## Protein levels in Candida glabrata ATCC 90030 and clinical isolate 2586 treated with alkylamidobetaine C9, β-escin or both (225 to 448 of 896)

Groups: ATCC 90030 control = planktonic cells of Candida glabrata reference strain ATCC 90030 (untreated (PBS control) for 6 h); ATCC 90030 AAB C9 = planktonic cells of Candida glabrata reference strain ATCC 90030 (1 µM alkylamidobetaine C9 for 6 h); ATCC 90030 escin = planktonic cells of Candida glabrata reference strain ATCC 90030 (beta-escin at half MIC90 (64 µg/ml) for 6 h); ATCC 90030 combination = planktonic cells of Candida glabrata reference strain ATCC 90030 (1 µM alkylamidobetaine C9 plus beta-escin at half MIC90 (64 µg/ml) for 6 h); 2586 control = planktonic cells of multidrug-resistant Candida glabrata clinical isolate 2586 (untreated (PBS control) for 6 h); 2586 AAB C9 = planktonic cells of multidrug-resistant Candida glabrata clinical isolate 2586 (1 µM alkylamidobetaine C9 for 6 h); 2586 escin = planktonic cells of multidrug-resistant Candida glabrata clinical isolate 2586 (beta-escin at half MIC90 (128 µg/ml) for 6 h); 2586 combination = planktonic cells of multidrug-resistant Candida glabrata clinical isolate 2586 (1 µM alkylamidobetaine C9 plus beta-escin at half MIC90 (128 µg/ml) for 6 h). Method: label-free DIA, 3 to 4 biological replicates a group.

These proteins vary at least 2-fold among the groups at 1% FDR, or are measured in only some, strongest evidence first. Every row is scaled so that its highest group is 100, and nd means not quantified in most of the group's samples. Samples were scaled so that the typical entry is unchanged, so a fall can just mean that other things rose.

gene	protein	ATCC 90030 control	ATCC 90030 AAB C9	ATCC 90030 escin	ATCC 90030 combination	2586 control	2586 AAB C9	2586 escin	2586 combination
SRB7	Mediator of RNA polymerase II transcription subunit 21	76	81	100	81	32	42	35	42
CAGL0K09702g	Enoyl reductase (ER) domain-containing protein	34	45	39	36	91	100	69	96
CAGL0I07315g	Uncharacterized protein	63	100	91	61	18	44	28	33
STE12B	Uncharacterized protein	100	80	86	95	30	38	37	26
CRH1	Crh-like protein	74	72	100	65	40	35	43	30
CAGL0M00946g	Pre-rRNA-processing protein TSR2	98	92	98	100	39	49	52	52
DPB4	DNA polymerase epsilon subunit D	82	91	100	97	36	46	24	32
CAGL0G06116g	WLM domain-containing protein	90	75	56	100	35	nd	23	nd
MMT2	Cation efflux protein transmembrane domain-containing protein	77	53	100	58	42	25	34	20
BLI1	Biogenesis of lysosome-related organelles complex 1 subunit BLI1	82	75	100	74	21	32	23	21
CAGL0D05632g	Cytochrome c oxidase copper chaperone	72	80	73	100	17	20	13	23
CAGL0J00297g	Uncharacterized protein	30	nd	14	30	53	52	100	73
CAGL0M00874g	Sm domain-containing protein	81	74	100	52	26	32	27	24
MED4	Mediator of RNA polymerase II transcription subunit 4	78	74	100	74	28	41	33	31
CAGL0A02145g	SH3 domain-containing protein	77	100	72	76	nd	26	nd	17
CAGL0G03971g	Xaa-Pro aminopeptidase	49	54	48	53	97	100	95	100
YCP4	Flavodoxin-like domain-containing protein	46	56	53	37	93	100	87	90
CAGL0L12144g	Bud site selection protein RAX2	80	75	100	80	32	38	32	29
CAGL0D02640g	Candida glabrata strain CBS138 chromosome D complete sequence	76	38	82	100	98	22	12	48
CAGL0H00660g	2Fe-2S ferredoxin-type domain-containing protein	88	76	100	66	26	26	25	26
CAGL0L02167g	Peroxisomal hydratase-dehydrogenase-epimerase	48	50	47	47	81	97	88	100
CAGL0L09493g	Glycosyl hydrolase	100	80	92	85	36	34	28	29
CAGL0L10230g	Protein SGT1	38	46	38	45	82	92	83	100
SPC19	DASH complex subunit SPC19	75	86	100	54	38	47	23	27
CAGL0M12188g	Glycine cleavage system H protein	70	76	100	61	42	43	32	38
KEX2	P/Homo B domain-containing protein	73	73	100	74	29	32	35	32
CAGL0K06523g	COMPASS component SDC1	73	92	100	62	17	35	26	19
CAGL0G10065g	EF-hand domain-containing protein	69	74	100	54	nd	21	21	19
CAGL0J05742g	CAP-Gly domain-containing protein	80	82	100	86	31	41	32	30
CAGL0A04301g	protein-serine/threonine phosphatase	86	100	99	81	40	48	43	48
CAGL0K13024g	Hyphally-regulated cell wall protein N-terminal domain-containing protein	53	61	64	26	100	98	98	99
CAGL0J11506g	chitin synthase	100	81	100	83	44	30	40	31
EFB1	Elongation factor 1-beta	82	82	92	100	46	50	29	37
CAGL0I00858g	GTP-binding protein CIN4	84	88	100	72	36	37	34	35
SUN4	Uncharacterized protein	78	64	100	55	51	19	30	21
CAGL0C00495g	Cyclin-dependent kinases regulatory subunit	82	100	99	91	50	54	28	29
CAGL0L02387g	Prefoldin subunit 2	73	75	100	71	28	41	26	23
DSS4	DSS4	91	91	100	88	36	46	39	36
CAGL0K12496g	Protein kinase domain-containing protein	48	41	32	53	100	98	83	96
DBP3	ATP-dependent RNA helicase DBP3	43	51	62	46	100	99	97	80
GON7	EKC/KEOPS complex subunit GON7	78	74	100	59	24	40	23	21
CAGL0K06633g	Inner kinetochore subunit AME1 domain-containing protein	89	87	84	100	39	46	38	35
HIS3	Imidazoleglycerol-phosphate dehydratase	37	69	24	64	82	65	75	100
CAGL0E06380g	ATP-dependent (S)-NAD(P)H-hydrate dehydratase	46	36	38	43	97	94	94	100
COX23	Cytochrome c oxidase-assembly factor COX23, mitochondrial	74	67	100	70	23	31	28	26
CAGL0J05280g	Transcription factor CBF/NF-Y/archaeal histone domain-containing protein	78	80	93	100	45	40	43	43
CIS1	Autophagy-related protein 31	78	78	100	73	42	31	34	39
APT1	adenine phosphoribosyltransferase	78	86	100	54	32	52	37	29
CAGL0M11660g	glycerol-1-phosphatase	21	nd	11	21	100	55	54	30
CAGL0C04433g	Sister chromatid cohesion protein 1	95	97	100	89	41	47	45	37
CAGL0M02937g	Ubiquitin domain-containing protein DSK2	80	86	100	84	32	45	27	29
CAGL0K00737g	N-acetyltransferase SLI1	89	83	78	100	45	34	39	41
SPG4	Stationary phase protein 4	78	82	100	75	41	51	30	41
EGT2	Protein EGT2	72	74	100	71	31	40	31	22
NFU1	Scaffold protein Nfu/NifU N-terminal domain-containing protein	88	84	100	88	42	44	37	38
TDA2	Topoisomerase I damage affected protein 2	85	96	100	77	49	49	33	33
CAGL0M09559g	Condensin complex subunit 2	89	85	96	100	43	47	42	41
CAGL0A00341g	Endoplasmic reticulum membrane protein	42	18	23	40	57	64	100	82
SUT2	Sterol uptake protein 1	28	21	34	21	100	47	76	38
COX16	Cytochrome c oxidase assembly protein COX16, mitochondrial	88	100	87	87	38	40	33	42
YPS10	Peptidase A1 domain-containing protein	40	40	57	39	76	100	94	99
ALG13	UDP-N-acetylglucosamine transferase subunit ALG13	79	82	100	65	17	52	22	25
LYS1	Saccharopine dehydrogenase [NAD(+), L-lysine-forming]	44	55	53	42	87	100	81	92
CAGL0I09988g	RING-type domain-containing protein	82	84	100	90	48	35	39	41
CAGL0B03091g	Bud site selection protein 8	79	69	100	87	40	35	41	24
PEX19	Peroxisomal membrane protein import receptor PEX19	75	74	100	85	27	39	32	32
CAGL0B01589g	Ubiquitin-like domain-containing protein	83	92	100	80	37	37	33	30
LYS12	homoisocitrate dehydrogenase	40	55	49	35	77	96	94	100
TSC10	3-ketodihydrosphingosine reductase TSC10	74	64	100	45	30	33	41	32
PSF3	DNA replication complex GINS protein PSF3	77	100	95	80	22	49	28	33
CAGL0H07023g	ATP synthase F(0) complex subunit e, mitochondrial	93	95	100	55	32	47	35	32
CAGL0J07986g	Essential protein Yae1 N-terminal domain-containing protein	82	85	100	80	36	48	40	40
CAGL0F04103g	DUF2423 domain-containing protein	45	49	52	36	84	84	100	77
ATG15	Putative lipase ATG15	39	53	49	35	91	100	92	86
NSA2	Ribosome biogenesis protein NSA2	40	38	37	38	81	88	100	86
CAGL0H08525g	Mitochondrial import inner membrane translocase subunit	79	73	100	71	26	28	29	25
CAGL0B00836g	Peptide-methionine (R)-S-oxide reductase	40	45	53	37	89	87	100	81
CAGL0H01111g	Glutaredoxin-like protein	79	84	100	72	35	35	23	23
CAGL0G04565g	Uncharacterized protein	99	100	100	76	41	41	43	34
CAGL0L05258g	Sulfiredoxin	86	95	100	82	59	51	36	37
CAGL0L08338g	Tropomyosin-2	78	68	100	80	33	40	36	39
CAGL0E02739g	SGTA homodimerisation domain-containing protein	76	81	100	86	35	44	35	33
CAGL0I10901g	Kinetochore protein SLK19	87	95	100	96	33	41	34	36
FET3	Iron transport multicopper oxidase FET3	82	82	100	83	36	37	35	40
RMT2	Protein arginine N-methyltransferase 2	81	86	69	100	45	37	53	53
CAGL0I05098g	Protein transport protein Sec61 subunit beta	93	72	100	97	41	25	28	19
CAGL0J10362g	5'-deoxynucleotidase	84	92	100	86	33	61	36	40
CAGL0C02431g	Factor interacting with REF2	84	100	65	95	34	30	32	nd
CAGL0M07117g	Chromosome transmission fidelity protein 8	70	70	100	70	38	45	29	28
CAGL0G07667g	SCP domain-containing protein	80	94	100	78	41	42	44	40
CAGL0K10230g	RNA polymerase-associated protein LEO1	76	79	100	84	35	38	39	33
CAGL0J04664g	Acyl carrier protein	100	95	96	61	29	36	32	23
CAGL0K11836g	Uncharacterized protein	44	52	46	46	82	96	89	100
CWC15	Pre-mRNA-splicing factor CWC15	36	41	33	42	77	100	88	95
CAGL0B03311g	F-box domain-containing protein	45	49	46	45	74	100	72	100
CAGL0E06468g	Amino acid transporter transmembrane domain-containing protein	76	57	100	64	47	21	40	23
MET6	5-methyltetrahydropteroyltriglutamate--homocysteine S-methyltransferase	41	56	50	40	66	100	71	84
CAGL0I06116g	SPS-sensor serine protease component SSY5	47	56	46	52	81	100	85	87
GRE3	NADP-dependent oxidoreductase domain-containing protein	39	51	38	42	65	100	70	84
CAGL0G02057g	Uncharacterized protein	32	44	27	51	100	57	100	85
LSM6	U6 snRNA-associated Sm-like protein LSm6	64	67	100	43	31	47	24	21
CAGL0F06787g	Anaphase-promoting complex subunit MND2	87	70	100	74	31	40	45	29
DAP1	Cytochrome b5 heme-binding domain-containing protein	75	93	100	70	25	37	26	23
TEM1	Protein TEM1	87	100	95	65	49	59	30	38
CAGL0M02145g	Trimethylguanosine synthase	59	43	33	54	94	74	91	100
CAGL0L06160g	Cytochrome c oxidase subunit 4, mitochondrial	66	100	92	73	21	44	20	24
CAGL0D00660g	Uncharacterized protein	67	64	100	52	38	29	34	28
CAGL0M12386g	Protein MMF1, mitochondrial	75	89	100	78	48	50	32	36
CAGL0M13629g	Uncharacterized protein	74	78	100	77	32	40	36	30
ROT1	Protein ROT1	69	61	100	74	33	30	41	29
ZAP1	C2H2-type domain-containing protein	81	77	74	100	64	19	40	39
CAGL0J00319g	Inositol-1-monophosphatase	82	91	98	100	51	52	43	43
CAGL0A00539g	Uncharacterized protein	88	91	100	82	31	54	39	46
CAGL0L05720g	Phospholipase C/D domain-containing protein	37	42	42	32	88	100	87	94
GDB1	Glycogen debranching enzyme	54	52	51	45	96	88	95	100
CAGL0E01617g	Magnesium transporter ALR1	100	83	99	89	48	40	49	37
CAGL0L03938g	AB hydrolase-1 domain-containing protein	47	43	38	35	80	100	88	90
CAGL0J11242g	Uncharacterized protein	81	64	100	81	60	21	86	22
CAGL0F02849g	Ribosomal RNA-processing protein 17	47	49	39	53	92	82	100	92
CAGL0I03344g	RanBP2-type domain-containing protein	84	82	100	81	58	39	58	38
CAGL0D05280g	assimilatory sulfite reductase (NADPH)	41	48	59	36	72	55	100	73
LIA1	Deoxyhypusine hydroxylase	73	85	100	81	55	46	43	43
CAGL0C00605g	PH domain-containing protein	46	49	40	54	88	87	82	100
CAGL0L08068g	Single-stranded DNA-binding protein	81	84	86	100	37	53	32	31
SHE2	SWI5-dependent HO expression protein 2	85	84	71	100	39	38	28	32
CAGL0C03762g	Probable 26S proteasome regulatory subunit p27	88	95	100	82	44	57	35	34
PYC1	Pyruvate carboxylase	50	50	49	51	89	100	88	94
CAGL0M14047g	alcohol dehydrogenase (NADP(+))	75	99	100	87	59	34	48	42
CTS1	chitinase	80	68	99	100	25	28	25	24
CAGL0M06369g	Elongator complex protein 3	55	56	47	60	95	95	93	100
CAGL0D06512g	Cell division control protein 25	54	48	64	44	91	96	98	100
CWC2	Pre-mRNA-splicing factor CWC2	46	54	35	59	85	77	83	100
CAGL0C01749g	5'-deoxynucleotidase	63	80	100	76	nd	30	35	nd
CAGL0D03278g	Proteasome chaperone 3	71	100	91	92	50	45	31	40
DUR1:2	Urea amidolyase	54	48	54	37	74	73	100	93
CAGL0B02387g	Endonuclease/exonuclease/phosphatase domain-containing protein	49	53	46	52	93	99	92	100
CAGL0K12672g	GTP-binding protein YPT1	81	66	100	57	39	42	40	33
CAGL0D03234g	FCP1 homology domain-containing protein	43	47	46	52	89	91	82	100
CAGL0J06380g	ATPase inhibitor, mitochondrial	71	72	100	74	35	46	30	27
CAGL0J01699g	Uncharacterized protein	86	96	100	63	29	41	34	29
CAGL0H06743g	Cytochrome c oxidase assembly factor 1	36	48	45	35	80	91	95	100
CAGL0J11594g	Histone deacetylase interacting domain-containing protein	100	75	97	80	75	31	51	43
CAGL0F07799g	B30.2/SPRY domain-containing protein	86	69	100	68	48	32	64	38
MT-II	Metallothionein-2	67	100	59	95	15	14	16	26
ADK1	Adenylate kinase	82	100	96	72	42	52	39	35
CAGL0D04048g	V-type proton ATPase subunit F	84	84	100	70	31	39	32	28
COX12	Cytochrome c oxidase subunit	55	51	100	49	22	49	20	16
CAGL0I05082g	RRM domain-containing protein	77	87	91	100	46	42	45	37
RIM13	Calpain-like protease palB/RIM13	48	46	44	50	100	87	82	95
ACP1	Acyl carrier protein	70	90	100	47	34	39	29	26
CAGL0M05687g	NAD(+) diphosphatase	49	52	49	43	98	84	96	100
CAGL0G01122g	Uncharacterized protein	30	29	33	28	84	86	100	82
CAGL0M11726g	Covalently bound cell wall protein 22	70	67	100	57	26	28	28	31
CAGL0A03993g	Proteasome chaperone 1	90	99	100	98	36	66	38	48
CAGL0L09537g	NADH:flavin oxidoreductase/NADH oxidase N-terminal domain-containing protein	74	100	92	80	nd	37	38	39
CAGL0G05588g	Telomeric single stranded DNA binding POT1/Cdc13 domain-containing protein	92	100	85	88	45	35	35	30
CAGL0M09493g	Protein mesA	52	37	36	55	100	77	87	94
NUT2	Mediator of RNA polymerase II transcription subunit 10	76	77	100	60	38	43	38	35
CAGL0G07529g	Prefoldin subunit 1	70	68	100	75	32	44	33	27
YEY2	Aminotransferase class I/classII large domain-containing protein	48	58	40	73	83	99	78	100
CAGL0H00572g	TLC domain-containing protein	100	nd	29	30	nd	nd	97	64
CAGL0A04279g	Uncharacterized protein	50	53	41	57	71	100	77	82
HSP10	10 kDa heat shock protein, mitochondrial	67	73	100	66	29	44	29	28
CAGL0C01375g	Jacalin-type lectin domain-containing protein	46	49	37	49	75	89	77	100
CAR2	Ornithine aminotransferase	40	53	40	50	72	99	75	100
CAGL0J06952g	Isopentenyl-diphosphate Delta-isomerase	77	79	100	70	63	52	36	45
RAS1	Uncharacterized protein	81	72	100	75	49	53	51	41
CAGL0C02739g	Protein FUN14	56	35	37	56	97	77	100	99
CGR1	rRNA-processing protein CGR1	54	53	53	37	82	81	100	89
CAGL0A01716g	nicotinamidase	44	48	58	44	98	100	84	87
CAGL0G05049g	ADF-H domain-containing protein	88	84	100	88	48	50	49	43
CAGL0F04301g	Protein STU1	95	79	100	66	39	35	45	40
CAGL0D01496g	Core domain-containing protein	71	69	100	89	29	37	32	29
CAGL0J00385g	Serine hydrolase domain-containing protein	64	87	100	67	48	42	44	46
CAGL0F06897g	Uncharacterized protein	80	99	100	84	32	62	32	41
CAGL0H04873g	C2H2-type domain-containing protein	41	48	51	38	90	100	100	89
CAGL0H07469g	Uncharacterized protein	30	29	33	30	75	100	60	76
PET20	Protein PET20, mitochondrial	28	30	31	35	100	63	94	70
CAGL0I02772g	Trafficking protein particle complex subunit 33	86	89	100	83	36	59	40	43
CAGL0H00286g	Pyridoxamine 5'-phosphate oxidase N-terminal domain-containing protein	68	76	76	100	36	47	36	43
ALD4	Aldehyde dehydrogenase domain-containing protein	41	59	44	50	66	100	77	93
CAGL0K05731g	Ubiquitin-like domain-containing protein	85	78	100	64	37	48	34	32
CAGL0H10120g	Glycoside hydrolase family 5 domain-containing protein	44	45	46	43	99	86	88	100
PIR2	Cell wall mannoprotein PIR1-like C-terminal domain-containing protein	100	67	97	70	38	43	52	27
CAGL0G08085g	Phospholipid-transporting ATPase	100	57	92	75	32	31	40	33
LYS2	L-2-aminoadipate reductase large subunit	57	59	54	49	93	91	90	100
YAE1	Protein YAE1	78	68	100	82	30	35	33	32
CAGL0H10010g	Uncharacterized protein	90	89	100	86	40	36	44	33
CAGL0K02211g	Uncharacterized protein	48	50	41	53	100	81	96	91
TIF6	Eukaryotic translation initiation factor 6	75	68	100	69	37	41	35	35
CAGL0E02299g	RING-type E3 ubiquitin transferase	75	57	100	52	44	36	42	27
CAGL0G10043g	DNA-directed RNA polymerases I, II, and III subunit RPABC2	77	74	100	81	34	44	40	35
CIN8	Kinesin-like protein CIN8	81	100	79	99	41	33	43	35
MED8	Mediator of RNA polymerase II transcription subunit 8	80	92	100	63	35	62	36	33
CAGL0K07315g	Cytochrome c oxidase assembly factor 6	75	73	100	83	46	40	37	37
CAGL0I01650g	Cleavage/polyadenylation specificity factor A subunit N-terminal domain-containing protein	37	43	39	47	89	83	79	100
CAGL0H10274g	RING-type domain-containing protein	69	67	100	49	30	40	37	31
CAGL0M03927g	Protein STB1	79	88	76	100	41	34	40	40
CAGL0H00935g	Uncharacterized protein	76	78	100	67	35	40	41	39
CAGL0H01749g	Uncharacterized protein	78	85	100	83	39	49	28	34
DEP1	Transcriptional regulatory protein DEP1	82	89	100	98	52	53	50	50
CAGL0M11594g	tRNA-splicing endonuclease subunit Sen2	100	44	61	75	39	25	38	38
INO4	BHLH domain-containing protein	86	85	100	73	48	48	48	40
CAGL0J04092g	Transmembrane protein	79	69	100	48	41	47	43	31
CAGL0H01023g	Ribonuclease H2 subunit B	85	75	100	80	40	43	49	40
CAGL0L05368g	Pre-mRNA-processing protein PRP40	57	61	50	63	79	88	91	100
RLP24	Ribosome biogenesis protein RLP24	46	42	53	46	100	92	100	75
CAGL0J07172g	Calponin-homology (CH) domain-containing protein	43	60	48	48	75	90	86	100
CAGL0L11066g	Phosducin domain-containing protein	76	89	100	87	48	55	54	49
CAGL0G04807g	t-SNARE coiled-coil homology domain-containing protein	88	86	100	76	44	49	49	34
CAGL0K10824g	DUF2415 domain-containing protein	48	49	55	52	89	86	100	93
ATG4	Probable cysteine protease ATG4	100	93	86	91	57	38	55	55
RIP1	Cytochrome b-c1 complex subunit Rieske, mitochondrial	74	80	100	68	50	53	36	43
CAGL0B04587g	Transcription factor tau 55 kDa subunit	76	77	100	73	33	54	36	34
CAGL0G05720g	non-specific serine/threonine protein kinase	39	33	42	nd	89	44	100	69
CAGL0M11924g	Kinetochore-associated protein MTW1	87	100	93	88	40	53	48	47
CAGL0M03245g	2-hydroxyacyl-CoA lyase	47	43	34	44	78	79	74	100
CAGL0F05973g	M-phase inducer phosphatase	88	82	100	100	35	35	51	40
CAGL0M12232g	Altered inheritance of mitochondria protein 1	70	67	100	85	28	40	32	31
CPR1	Peptidyl-prolyl cis-trans isomerase	84	100	88	95	86	67	31	47
CAGL0H01045g	DUF155 domain-containing protein	100	87	93	96	45	43	49	49
RRP36	rRNA biogenesis protein RRP36	49	47	37	53	100	74	93	83
ZWF1	Glucose-6-phosphate 1-dehydrogenase	41	53	42	40	66	100	75	90
CAGL0I02310g	THO complex subunit THP2	84	98	100	82	38	48	45	44